# Proteome of Debaryomyces hansenii grown without salt, in NaCl or in sodium perchlorate (rows 1–82 of 331)

The halotolerant yeast Debaryomyces hansenii was grown without added salt, in 2.4 or 3.9 M sodium chloride, or in 1.5 or 2.4 M sodium perchlorate, and harvested in exponential growth for whole-cell proteomics. Perchlorate, found in Martian soils and brines, is a chaotropic salt that destabilizes proteins and membranes, whereas NaCl mainly imposes ionic and osmotic stress. Comparing the two salts separates general salt adaptation from perchlorate-specific responses.

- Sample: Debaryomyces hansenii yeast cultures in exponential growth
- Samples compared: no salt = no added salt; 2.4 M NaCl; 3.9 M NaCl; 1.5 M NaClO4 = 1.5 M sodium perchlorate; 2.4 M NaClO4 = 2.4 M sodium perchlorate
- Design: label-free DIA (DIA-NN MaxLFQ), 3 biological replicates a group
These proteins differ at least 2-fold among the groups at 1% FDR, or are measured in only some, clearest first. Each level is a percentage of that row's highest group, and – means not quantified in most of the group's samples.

- DEHA2A01408g Formate dehydrogenase [Q6BHE0]: no salt = <1, 2.4 M NaCl = 15, 3.9 M NaCl = 100, 1.5 M NaClO4 = 18, 2.4 M NaClO4 = 79
- DEHA2A01518g DEHA2A01518p [Q6BZG5]: no salt = 3, 2.4 M NaCl = 100, 3.9 M NaCl = 40, 1.5 M NaClO4 = 12, 2.4 M NaClO4 = 8
- DEHA2C02552g P-type Na(+) transporter [Q6BVH9]: no salt = 8, 2.4 M NaCl = 81, 3.9 M NaCl = 86, 1.5 M NaClO4 = 74, 2.4 M NaClO4 = 100
- DEHA2A12144g D-arabinitol 2-dehydrogenase [ribulose-forming] [Q6BY61]: no salt = 6, 2.4 M NaCl = 44, 3.9 M NaCl = 74, 1.5 M NaClO4 = 35, 2.4 M NaClO4 = 100
- DEHA2A07194g Uricase [Q6BYT1]: no salt = 5, 2.4 M NaCl = 100, 3.9 M NaCl = 22, 1.5 M NaClO4 = 6, 2.4 M NaClO4 = 8
- FDC1 Ferulic acid decarboxylase 1 [Q6BJQ8]: no salt = 5, 2.4 M NaCl = 26, 3.9 M NaCl = 100, 1.5 M NaClO4 = 7, 2.4 M NaClO4 = 12
- HEM1 5-aminolevulinate synthase, mitochondrial [Q6BX71]: no salt = 100, 2.4 M NaCl = 17, 3.9 M NaCl = 11, 1.5 M NaClO4 = 18, 2.4 M NaClO4 = 8
- DEHA2C11858g DEHA2C11858p [Q6BUC8]: no salt = 10, 2.4 M NaCl = 23, 3.9 M NaCl = 55, 1.5 M NaClO4 = 46, 2.4 M NaClO4 = 100
- DEHA2E14542g DEHA2E14542p [Q6BPD2]: no salt = 100, 2.4 M NaCl = 40, 3.9 M NaCl = 6, 1.5 M NaClO4 = 53, 2.4 M NaClO4 = 26
- DEHA2A03542g Dihydroxyacetone kinase [B5RSQ4]: no salt = 15, 2.4 M NaCl = 42, 3.9 M NaCl = 93, 1.5 M NaClO4 = 38, 2.4 M NaClO4 = 100
- DEHA2G09108g P-type Na(+) transporter [Q6BIM8]: no salt = 14, 2.4 M NaCl = 96, 3.9 M NaCl = 95, 1.5 M NaClO4 = 87, 2.4 M NaClO4 = 100
- DEHA2C02288g NAD(P)H-hydrate epimerase [Q6BVI9]: no salt = 11, 2.4 M NaCl = 30, 3.9 M NaCl = 100, 1.5 M NaClO4 = 14, 2.4 M NaClO4 = 35
- DEHA2B00572g DEHA2B00572p [Q6BXS7]: no salt = 12, 2.4 M NaCl = 45, 3.9 M NaCl = 100, 1.5 M NaClO4 = 27, 2.4 M NaClO4 = 32
- DEHA2F06094g Homocysteine/cysteine synthase [Q6BME7]: no salt = 16, 2.4 M NaCl = 24, 3.9 M NaCl = 7, 1.5 M NaClO4 = 100, 2.4 M NaClO4 = 10
- DEHA2F01716g DEHA2F01716p [Q6BMY2]: no salt = 13, 2.4 M NaCl = 56, 3.9 M NaCl = 100, 1.5 M NaClO4 = 26, 2.4 M NaClO4 = 76
- DEHA2C11528g 1,3-beta-glucanosyltransferase [Q6BUE2]: no salt = –, 2.4 M NaCl = 13, 3.9 M NaCl = 100, 1.5 M NaClO4 = 20, 2.4 M NaClO4 = 64
- DEHA2G20482g Multifunctional fusion protein [Q6BH88]: no salt = 41, 2.4 M NaCl = 9, 3.9 M NaCl = 26, 1.5 M NaClO4 = 11, 2.4 M NaClO4 = 100
- DEHA2B15840g DEHA2B15840p [Q6BVX9]: no salt = 100, 2.4 M NaCl = 6, 3.9 M NaCl = 6, 1.5 M NaClO4 = 10, 2.4 M NaClO4 = 13
- DEHA2B02420g Citrulline--aspartate ligase [Q6BXJ6]: no salt = 18, 2.4 M NaCl = 77, 3.9 M NaCl = 79, 1.5 M NaClO4 = 100, 2.4 M NaClO4 = 38
- DEHA2D00528g DEHA2D00528p [Q6BTH7]: no salt = –, 2.4 M NaCl = 20, 3.9 M NaCl = 100, 1.5 M NaClO4 = 9, 2.4 M NaClO4 = 37
- DEHA2B07612g Allantoicase [Q6BWX9]: no salt = 20, 2.4 M NaCl = 100, 3.9 M NaCl = 100, 1.5 M NaClO4 = 43, 2.4 M NaClO4 = 46
- DEHA2C02464g DEHA2C02464p [Q6BVI2]: no salt = 10, 2.4 M NaCl = 20, 3.9 M NaCl = 45, 1.5 M NaClO4 = 32, 2.4 M NaClO4 = 100
- DEHA2E00528g DEHA2E00528p [Q6BR20]: no salt = 21, 2.4 M NaCl = 27, 3.9 M NaCl = 100, 1.5 M NaClO4 = 5, 2.4 M NaClO4 = 32
- DEHA2B12870g Protein-lysine N-methyltransferase [B5RSZ6]: no salt = 9, 2.4 M NaCl = 53, 3.9 M NaCl = 100, 1.5 M NaClO4 = 50, 2.4 M NaClO4 = 68
- DEHA2G05962g Inositol-3-phosphate synthase [Q6BJ15]: no salt = 35, 2.4 M NaCl = 7, 3.9 M NaCl = 28, 1.5 M NaClO4 = 7, 2.4 M NaClO4 = 100
- DEHA2F01100g Fructose-bisphosphatase [Q6BN10]: no salt = 17, 2.4 M NaCl = 60, 3.9 M NaCl = 100, 1.5 M NaClO4 = 52, 2.4 M NaClO4 = 71
- DEHA2D04290g DEHA2D04290p [Q6BT17]: no salt = 65, 2.4 M NaCl = 12, 3.9 M NaCl = 12, 1.5 M NaClO4 = 79, 2.4 M NaClO4 = 100
- DEHA2E01694g Alanine--glyoxylate aminotransferase [Q6BQW6]: no salt = 24, 2.4 M NaCl = 86, 3.9 M NaCl = 100, 1.5 M NaClO4 = 41, 2.4 M NaClO4 = 61
- DEHA2G24816g Nitric oxide dioxygenase [Q6BGN8]: no salt = 100, 2.4 M NaCl = 43, 3.9 M NaCl = 18, 1.5 M NaClO4 = 38, 2.4 M NaClO4 = 29
- DEHA2G15642g glutamate synthase (NADH) [B5RUT7]: no salt = 26, 2.4 M NaCl = 96, 3.9 M NaCl = 89, 1.5 M NaClO4 = 100, 2.4 M NaClO4 = 71
- DEHA2E00484g DEHA2E00484p [Q6BR22]: no salt = 12, 2.4 M NaCl = 35, 3.9 M NaCl = 100, 1.5 M NaClO4 = –, 2.4 M NaClO4 = 30
- DEHA2D03520g Ornithine transcarbamylase [Q6BT49]: no salt = 12, 2.4 M NaCl = 85, 3.9 M NaCl = 32, 1.5 M NaClO4 = 100, 2.4 M NaClO4 = 22
- DEHA2G14300g Squalene epoxidase [Q6BI11]: no salt = 100, 2.4 M NaCl = 38, 3.9 M NaCl = 12, 1.5 M NaClO4 = 27, 2.4 M NaClO4 = 23
- DEHA2D05346g DEHA2D05346p [Q6BSX1]: no salt = 17, 2.4 M NaCl = 72, 3.9 M NaCl = 100, 1.5 M NaClO4 = 37, 2.4 M NaClO4 = 54
- DEHA2F13068g D-xylose reductase [NAD(P)H] [Q6BLI9]: no salt = 22, 2.4 M NaCl = 50, 3.9 M NaCl = 100, 1.5 M NaClO4 = 34, 2.4 M NaClO4 = 39
- DEHA2D18920g DEHA2D18920p [Q6BR62]: no salt = 100, 2.4 M NaCl = 47, 3.9 M NaCl = 20, 1.5 M NaClO4 = 32, 2.4 M NaClO4 = 12
- DEHA2D12782g DEHA2D12782p [Q6BRZ1]: no salt = 14, 2.4 M NaCl = 37, 3.9 M NaCl = 100, 1.5 M NaClO4 = 20, 2.4 M NaClO4 = 61
- DEHA2F06006g Ornithine aminotransferase [Q6BMF0]: no salt = 60, 2.4 M NaCl = 29, 3.9 M NaCl = 100, 1.5 M NaClO4 = 24, 2.4 M NaClO4 = 99
- DEHA2A11858g Candidapepsin [Q6BY74]: no salt = 18, 2.4 M NaCl = 30, 3.9 M NaCl = 32, 1.5 M NaClO4 = 43, 2.4 M NaClO4 = 100
- DEHA2G19646g Mitochondrial thiamine pyrophosphate carrier 1 [Q6BHC4]: no salt = 18, 2.4 M NaCl = 39, 3.9 M NaCl = 69, 1.5 M NaClO4 = 31, 2.4 M NaClO4 = 100
- DEHA2A06314g DEHA2A06314p [Q6BYX1]: no salt = 11, 2.4 M NaCl = –, 3.9 M NaCl = 100, 1.5 M NaClO4 = –, 2.4 M NaClO4 = 47
- DEHA2E13530g Malate synthase [B5RU08]: no salt = 18, 2.4 M NaCl = 37, 3.9 M NaCl = 81, 1.5 M NaClO4 = 25, 2.4 M NaClO4 = 100
- DEHA2C06886g Methylmalonate-semialdehyde dehydrogenase (CoA acylating) [Q6BUY7]: no salt = 15, 2.4 M NaCl = 44, 3.9 M NaCl = 100, 1.5 M NaClO4 = 24, 2.4 M NaClO4 = 50
- DEHA2F00792g DEHA2F00792p [Q6BN25]: no salt = 20, 2.4 M NaCl = 84, 3.9 M NaCl = 100, 1.5 M NaClO4 = 55, 2.4 M NaClO4 = 69
- DEHA2C17204g Glutamate dehydrogenase [Q6BTN2]: no salt = 33, 2.4 M NaCl = 78, 3.9 M NaCl = 43, 1.5 M NaClO4 = 100, 2.4 M NaClO4 = 24
- DEHA2B02618g Trehalase [Q6BXI7]: no salt = 25, 2.4 M NaCl = 50, 3.9 M NaCl = 100, 1.5 M NaClO4 = 37, 2.4 M NaClO4 = 63
- CPA1 Carbamoyl phosphate synthase arginine-specific small chain [Q6BJG4]: no salt = 20, 2.4 M NaCl = 73, 3.9 M NaCl = 48, 1.5 M NaClO4 = 100, 2.4 M NaClO4 = 27
- DEHA2E12650g Exocyst complex component SEC5 [B5RU00]: no salt = 100, 2.4 M NaCl = 96, 3.9 M NaCl = 91, 1.5 M NaClO4 = 90, 2.4 M NaClO4 = 26
- DEHA2B06424g DEHA2B06424p [Q6BX30]: no salt = 24, 2.4 M NaCl = 44, 3.9 M NaCl = 100, 1.5 M NaClO4 = 31, 2.4 M NaClO4 = 53
- DEHA2B05522g Mitochondrial thiamine pyrophosphate carrier 1 [Q6BX69]: no salt = 22, 2.4 M NaCl = 45, 3.9 M NaCl = 100, 1.5 M NaClO4 = 40, 2.4 M NaClO4 = 83
- DEHA2C03652g Selenoprotein O [Q6BVC9]: no salt = 28, 2.4 M NaCl = 47, 3.9 M NaCl = 100, 1.5 M NaClO4 = 39, 2.4 M NaClO4 = 87
- DEHA2C05412g Carbamoyl phosphate synthase arginine-specific large chain [B5RT77]: no salt = 29, 2.4 M NaCl = 73, 3.9 M NaCl = 56, 1.5 M NaClO4 = 100, 2.4 M NaClO4 = 28
- DEHA2D06622g DEHA2D06622p [Q6BSS4]: no salt = 100, 2.4 M NaCl = 78, 3.9 M NaCl = 22, 1.5 M NaClO4 = 90, 2.4 M NaClO4 = 61
- DEHA2C01562g DEHA2C01562p [Q6BVL9]: no salt = 22, 2.4 M NaCl = 64, 3.9 M NaCl = 100, 1.5 M NaClO4 = 64, 2.4 M NaClO4 = 89
- DEHA2A09790g DEHA2A09790p [Q6BYG2]: no salt = 31, 2.4 M NaCl = 56, 3.9 M NaCl = 58, 1.5 M NaClO4 = 70, 2.4 M NaClO4 = 100
- DEHA2E18568g Phosphoenolpyruvate carboxykinase (ATP) [Q6BNW1]: no salt = 15, 2.4 M NaCl = 27, 3.9 M NaCl = 26, 1.5 M NaClO4 = 17, 2.4 M NaClO4 = 100
- DEHA2G08602g Mannan endo-1,6-alpha-mannosidase [Q6BIQ0]: no salt = 25, 2.4 M NaCl = 21, 3.9 M NaCl = 22, 1.5 M NaClO4 = 47, 2.4 M NaClO4 = 100
- DEHA2G05346g DEHA2G05346p [Q6BJ43]: no salt = 100, 2.4 M NaCl = 55, 3.9 M NaCl = 17, 1.5 M NaClO4 = 49, 2.4 M NaClO4 = 31
- DEHA2G10274g thioredoxin-dependent peroxiredoxin [Q6BIH9]: no salt = 100, 2.4 M NaCl = 52, 3.9 M NaCl = 81, 1.5 M NaClO4 = 25, 2.4 M NaClO4 = 66
- DEHA2C10054g NAD-specific glutamate dehydrogenase [Q6BUJ8]: no salt = 30, 2.4 M NaCl = 31, 3.9 M NaCl = 81, 1.5 M NaClO4 = 43, 2.4 M NaClO4 = 100
- DEHA2C13354g Protein-serine/threonine kinase [Q6BU60]: no salt = 31, 2.4 M NaCl = 62, 3.9 M NaCl = 100, 1.5 M NaClO4 = 55, 2.4 M NaClO4 = 79
- DEHA2G21362g DEHA2G21362p [Q6BH50]: no salt = 21, 2.4 M NaCl = 63, 3.9 M NaCl = 100, 1.5 M NaClO4 = 47, 2.4 M NaClO4 = 79
- DEHA2D09834g 2-dehydropantolactone reductase [Q6BSC7]: no salt = 21, 2.4 M NaCl = 34, 3.9 M NaCl = 66, 1.5 M NaClO4 = 35, 2.4 M NaClO4 = 100
- DEHA2B09702g Aminopeptidase [B5RSZ2]: no salt = 100, 2.4 M NaCl = 31, 3.9 M NaCl = 32, 1.5 M NaClO4 = 28, 2.4 M NaClO4 = 39
- DEHA2F10736g Acetylglutamate kinase [Q6BLU1]: no salt = 36, 2.4 M NaCl = 87, 3.9 M NaCl = 69, 1.5 M NaClO4 = 100, 2.4 M NaClO4 = 40
- DEHA2D16786g Found in mitochondrial proteome protein 38 [Q6BRF4]: no salt = 100, 2.4 M NaCl = 53, 3.9 M NaCl = 38, 1.5 M NaClO4 = 52, 2.4 M NaClO4 = 34
- DEHA2G16500g DEHA2G16500p [Q6BHR3]: no salt = 25, 2.4 M NaCl = 43, 3.9 M NaCl = 100, 1.5 M NaClO4 = 25, 2.4 M NaClO4 = 29
- DEHA2A07414g 5-methyltetrahydropteroyltriglutamate--homocysteine S-methyltransferase [Q6BYS1]: no salt = 76, 2.4 M NaCl = 68, 3.9 M NaCl = 52, 1.5 M NaClO4 = 100, 2.4 M NaClO4 = 34
- DEHA2G23716g Protein SDA1 [B5RV00]: no salt = 100, 2.4 M NaCl = 61, 3.9 M NaCl = 34, 1.5 M NaClO4 = 61, 2.4 M NaClO4 = 37
- DEHA2C02376g Galactose-1-phosphate uridylyltransferase [Q6BVI6]: no salt = 24, 2.4 M NaCl = 54, 3.9 M NaCl = 80, 1.5 M NaClO4 = 68, 2.4 M NaClO4 = 100
- DEHA2E05148g DEHA2E05148p [Q6BQH6]: no salt = 22, 2.4 M NaCl = 62, 3.9 M NaCl = 41, 1.5 M NaClO4 = 87, 2.4 M NaClO4 = 100
- DEHA2E17952g Proline dehydrogenase [Q6BNY7]: no salt = 90, 2.4 M NaCl = 23, 3.9 M NaCl = 42, 1.5 M NaClO4 = 24, 2.4 M NaClO4 = 100
- DEHA2A08646g Peroxisomal hydratase-dehydrogenase-epimerase [Q6BYL5]: no salt = 28, 2.4 M NaCl = 50, 3.9 M NaCl = 100, 1.5 M NaClO4 = 40, 2.4 M NaClO4 = 81
- DBP3 ATP-dependent RNA helicase DBP3 [Q6BZ77]: no salt = 100, 2.4 M NaCl = 64, 3.9 M NaCl = 39, 1.5 M NaClO4 = 71, 2.4 M NaClO4 = 44
- DEHA2G17798g Alpha-mannosidase [Q6BHK8]: no salt = 27, 2.4 M NaCl = 44, 3.9 M NaCl = 100, 1.5 M NaClO4 = 34, 2.4 M NaClO4 = 85
- ETR1 Enoyl-[acyl-carrier-protein] reductase 1, mitochondrial [Q6BLV6]: no salt = 26, 2.4 M NaCl = 42, 3.9 M NaCl = 61, 1.5 M NaClO4 = 56, 2.4 M NaClO4 = 100
- DEHA2C06072g DEHA2C06072p [Q6BV17]: no salt = 79, 2.4 M NaCl = 42, 3.9 M NaCl = 25, 1.5 M NaClO4 = 89, 2.4 M NaClO4 = 100
- DEHA2E10054g DEHA2E10054p [Q6BPX7]: no salt = 21, 2.4 M NaCl = 54, 3.9 M NaCl = 100, 1.5 M NaClO4 = 39, 2.4 M NaClO4 = 100
- DEHA2B15774g 3'-phosphoadenylylsulfate reductase [B5RSW7]: no salt = 30, 2.4 M NaCl = 58, 3.9 M NaCl = 49, 1.5 M NaClO4 = 100, 2.4 M NaClO4 = 77
- DEHA2E12804g Adenylyl-sulfate kinase [Q6BPK7]: no salt = 32, 2.4 M NaCl = 65, 3.9 M NaCl = 51, 1.5 M NaClO4 = 100, 2.4 M NaClO4 = 62
- DEHA2C03278g Pheromone-regulated membrane protein 10 [Q6BVE3]: no salt = 26, 2.4 M NaCl = 36, 3.9 M NaCl = 69, 1.5 M NaClO4 = 96, 2.4 M NaClO4 = 100
- DEHA2D17996g Carnitine O-acetyltransferase, mitochondrial [B5RTK8]: no salt = 25, 2.4 M NaCl = 37, 3.9 M NaCl = 78, 1.5 M NaClO4 = 43, 2.4 M NaClO4 = 100

Two P-type Na(+) transporters, which pump sodium out of the cell, stay near 10% of their maximum without salt and rise to 74–100% under every salt and perchlorate condition. Enzymes tied to polyol and glycerol metabolism, D-arabinitol 2-dehydrogenase and dihydroxyacetone kinase, reach their highest levels in 2.4 M perchlorate, and formate dehydrogenase is highest in the two strongest conditions. Growth slowed with salt, so cultures were harvested after one to seven days, and some differences may reflect growth rate as well as the salt itself.